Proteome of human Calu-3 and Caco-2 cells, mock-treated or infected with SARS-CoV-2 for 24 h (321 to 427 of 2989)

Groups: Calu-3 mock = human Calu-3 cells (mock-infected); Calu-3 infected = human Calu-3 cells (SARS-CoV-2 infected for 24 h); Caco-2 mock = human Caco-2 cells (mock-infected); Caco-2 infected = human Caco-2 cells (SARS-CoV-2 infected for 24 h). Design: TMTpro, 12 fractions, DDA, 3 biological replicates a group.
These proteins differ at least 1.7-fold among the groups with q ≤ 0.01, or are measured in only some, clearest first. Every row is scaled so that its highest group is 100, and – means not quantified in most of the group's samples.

gene,protein,organism,Calu-3 mock,Calu-3 infected,Caco-2 mock,Caco-2 infected
DDC,Aromatic-L-amino-acid decarboxylase,Homo sapiens,28,30,100,96
VPS26B,Vacuolar protein sorting-associated protein 26B,Homo sapiens,30,40,98,100
PIH1D1,PIH1 domain-containing protein 1,Homo sapiens,27,42,100,91
ACP6,Lysophosphatidic acid phosphatase type 6,Homo sapiens,100,79,29,29
LGALS3BP,Galectin-3-binding protein,Homo sapiens,100,59,28,35
SORD,Sorbitol dehydrogenase,Homo sapiens,30,49,100,98
ARCN1,Coatomer subunit delta,Homo sapiens,28,46,100,100
RRM1,Ribonucleoside-diphosphate reductase large subunit,Homo sapiens,30,33,100,96
MGST1,Microsomal glutathione S-transferase 1,Homo sapiens,100,79,31,30
CTSE,Cathepsin E,Homo sapiens,100,89,29,28
ARID3A,AT-rich interactive domain-containing protein 3A,Homo sapiens,31,31,99,100
IQGAP2,Ras GTPase-activating-like protein IQGAP2,Homo sapiens,30,35,98,100
EEF2,Elongation factor 2,Homo sapiens,29,66,100,99
RAD23B,UV excision repair protein RAD23 homolog B,Homo sapiens,27,42,100,91
UBE2T,Ubiquitin-conjugating enzyme E2 T,Homo sapiens,30,33,100,91
OLFML3,Olfactomedin-like protein 3,Homo sapiens,25,27,90,100
ATP2C1,Calcium-transporting ATPase type 2C member 1,Homo sapiens,100,73,28,29
GPX7,Glutathione peroxidase 7,Homo sapiens,31,33,95,100
STK39,STE20/SPS1-related proline-alanine-rich protein kinase,Homo sapiens,52,100,28,26
GLDC,"Glycine dehydrogenase (decarboxylating), mitochondrial",Homo sapiens,31,31,96,100
GLRX3,Glutaredoxin-3,Homo sapiens,30,46,100,89
ALAS1,"5-aminolevulinate synthase, non-specific, mitochondrial",Homo sapiens,100,50,30,30
LEMD2,LEM domain-containing protein 2,Homo sapiens,100,77,29,30
UBE2D1,Ubiquitin-conjugating enzyme E2 D1,Homo sapiens,30,49,97,100
ABLIM3,Actin-binding LIM protein 3,Homo sapiens,100,80,26,30
FAHD1,"Oxaloacetate tautomerase FAHD1, mitochondrial",Homo sapiens,100,79,30,32
CYHR1,Cysteine and histidine-rich protein 1,Homo sapiens,100,80,32,29
TIMM21,Mitochondrial import inner membrane translocase subunit Tim21,Homo sapiens,100,74,32,31
PSMB10,Proteasome subunit beta type-10,Homo sapiens,56,100,25,37
TMED4,Transmembrane emp24 domain-containing protein 4,Homo sapiens,100,76,31,32
IDI1,Isopentenyl-diphosphate Delta-isomerase 1,Homo sapiens,30,44,100,92
ADI1,Acireductone dioxygenase,Homo sapiens,29,55,100,87
SLC30A7,Zinc transporter 7,Homo sapiens,100,87,33,31
KALRN,Kalirin,Homo sapiens,28,29,96,100
CTNNAL1,Alpha-catulin,Homo sapiens,27,25,100,85
ME2,"NAD-dependent malic enzyme, mitochondrial",Homo sapiens,100,87,29,32
GALNT5,Polypeptide N-acetylgalactosaminyltransferase 5,Homo sapiens,100,53,28,31
CPT1A,"Carnitine O-palmitoyltransferase 1, liver isoform",Homo sapiens,100,85,31,33
SPCS1,Signal peptidase complex subunit 1,Homo sapiens,100,73,29,29
MDK,Midkine,Homo sapiens,39,31,100,99
PLPP2,Phospholipid phosphatase 2,Homo sapiens,100,76,30,31
DPH6,Diphthine--ammonia ligase,Homo sapiens,31,38,100,100
PHGDH,D-3-phosphoglycerate dehydrogenase,Homo sapiens,30,52,100,94
MDH1,"Malate dehydrogenase, cytoplasmic",Homo sapiens,30,79,100,96
HIBADH,"3-hydroxyisobutyrate dehydrogenase, mitochondrial",Homo sapiens,100,84,31,31
ALDH1A1,Aldehyde dehydrogenase 1A1,Homo sapiens,31,40,100,98
NUDT4,Diphosphoinositol polyphosphate phosphohydrolase 2,Homo sapiens,29,39,100,98
HMOX1,Heme oxygenase 1,Homo sapiens,32,32,89,100
SMYD2,N-lysine methyltransferase SMYD2,Homo sapiens,32,32,100,99
CD40,Tumor necrosis factor receptor superfamily member 5,Homo sapiens,100,86,26,33
ARL6IP5,PRA1 family protein 3,Homo sapiens,100,77,30,30
CFL2,Cofilin-2,Homo sapiens,31,46,98,100
SLC12A2,Solute carrier family 12 member 2,Homo sapiens,100,79,30,30
GSDMB,Gasdermin-B,Homo sapiens,63,100,23,28
AGPAT5,1-acyl-sn-glycerol-3-phosphate acyltransferase epsilon,Homo sapiens,100,77,30,34
CYCS,Cytochrome c,Homo sapiens,100,76,34,31
IDH1,Isocitrate dehydrogenase [NADP] cytoplasmic,Homo sapiens,31,56,100,100
EHD1,EH domain-containing protein 1,Homo sapiens,31,46,100,99
ARMC10,Armadillo repeat-containing protein 10,Homo sapiens,100,73,31,34
TUFM,"Elongation factor Tu, mitochondrial",Homo sapiens,100,84,32,32
SEC14L2,SEC14-like protein 2,Homo sapiens,42,100,31,33
GALM,Galactose mutarotase,Homo sapiens,31,43,100,95
SERPINH1,Serpin H1,Homo sapiens,35,30,100,99
CKS2,Cyclin-dependent kinases regulatory subunit 2,Homo sapiens,25,24,100,97
RRBP1,Ribosome-binding protein 1,Homo sapiens,45,32,98,100
UFM1,Ubiquitin-fold modifier 1,Homo sapiens,32,46,100,100
STXBP6,Syntaxin-binding protein 6,Homo sapiens,32,31,100,94
ST3GAL1,"CMP-N-acetylneuraminate-beta-galactosamide-alpha-2,3-sialyltransferase 1",Homo sapiens,100,58,23,22
CSE1L,Exportin-2,Homo sapiens,31,54,100,96
PCYOX1L,Prenylcysteine oxidase 1-like,Homo sapiens,100,80,32,31
TMEM164,Transmembrane protein 164,Homo sapiens,100,68,28,27
YWHAE,14-3-3 protein epsilon,Homo sapiens,30,55,100,95
FNTB,Protein farnesyltransferase subunit beta,Homo sapiens,31,43,98,100
SYTL1,Synaptotagmin-like protein 1,Homo sapiens,100,77,26,26
SLC33A1,Acetyl-coenzyme A transporter 1,Homo sapiens,100,80,33,32
CARD19,Caspase recruitment domain-containing protein 19,Homo sapiens,100,69,26,25
ITGAV,Integrin alpha-V,Homo sapiens,100,80,32,32
ERAP2,Endoplasmic reticulum aminopeptidase 2,Homo sapiens,100,84,32,36
SPINT1,Kunitz-type protease inhibitor 1,Homo sapiens,42,32,96,100
ITGB8,Integrin beta-8,Homo sapiens,100,83,31,29
MBD2,Methyl-CpG-binding domain protein 2,Homo sapiens,100,79,30,31
SNX5,Sorting nexin-5,Homo sapiens,32,47,100,97
ATF6,Cyclic AMP-dependent transcription factor ATF-6 alpha,Homo sapiens,100,25,31,26
8,ORF8 protein,Severe acute respiratory syndrome coronavirus 2,–,100,–,28
TARS1,"Threonine--tRNA ligase 1, cytoplasmic",Homo sapiens,30,55,100,99
PPA1,Inorganic pyrophosphatase,Homo sapiens,28,65,100,89
TMEM106B,Transmembrane protein 106B,Homo sapiens,100,62,29,31
TMEM65,Transmembrane protein 65,Homo sapiens,100,83,30,31
MFGE8,Lactadherin,Homo sapiens,34,33,87,100
KIFBP,KIF-binding protein,Homo sapiens,31,45,100,90
MET,Hepatocyte growth factor receptor,Homo sapiens,100,50,35,31
IPO5,Importin-5,Homo sapiens,33,45,100,100
TPI1,Triosephosphate isomerase,Homo sapiens,27,66,100,91
HLA-F,"HLA class I histocompatibility antigen, alpha chain F",Homo sapiens,100,46,27,21
C2orf72,Uncharacterized protein C2orf72,Homo sapiens,36,33,86,100
BRI3BP,BRI3-binding protein,Homo sapiens,100,88,36,33
ASNS,Asparagine synthetase [glutamine-hydrolyzing],Homo sapiens,32,46,100,93
NAPRT,Nicotinate phosphoribosyltransferase,Homo sapiens,42,100,32,32
FSCN1,Fascin,Homo sapiens,23,30,100,97
MICA,MHC class I polypeptide-related sequence A,Homo sapiens,100,55,27,30
DOCK8,Dedicator of cytokinesis protein 8,Homo sapiens,35,33,100,89
IGFBP3,Insulin-like growth factor-binding protein 3,Homo sapiens,100,45,18,19
GOLM1,Golgi membrane protein 1,Homo sapiens,100,36,31,33
IFIH1,Interferon-induced helicase C domain-containing protein 1,Homo sapiens,28,50,43,100
BST2,Bone marrow stromal antigen 2,Homo sapiens,25,23,70,100
MRI1,Methylthioribose-1-phosphate isomerase,Homo sapiens,32,57,100,95
MGAT5,"Alpha-1,6-mannosylglycoprotein 6-beta-N-acetylglucosaminyltransferase A",Homo sapiens,100,53,32,30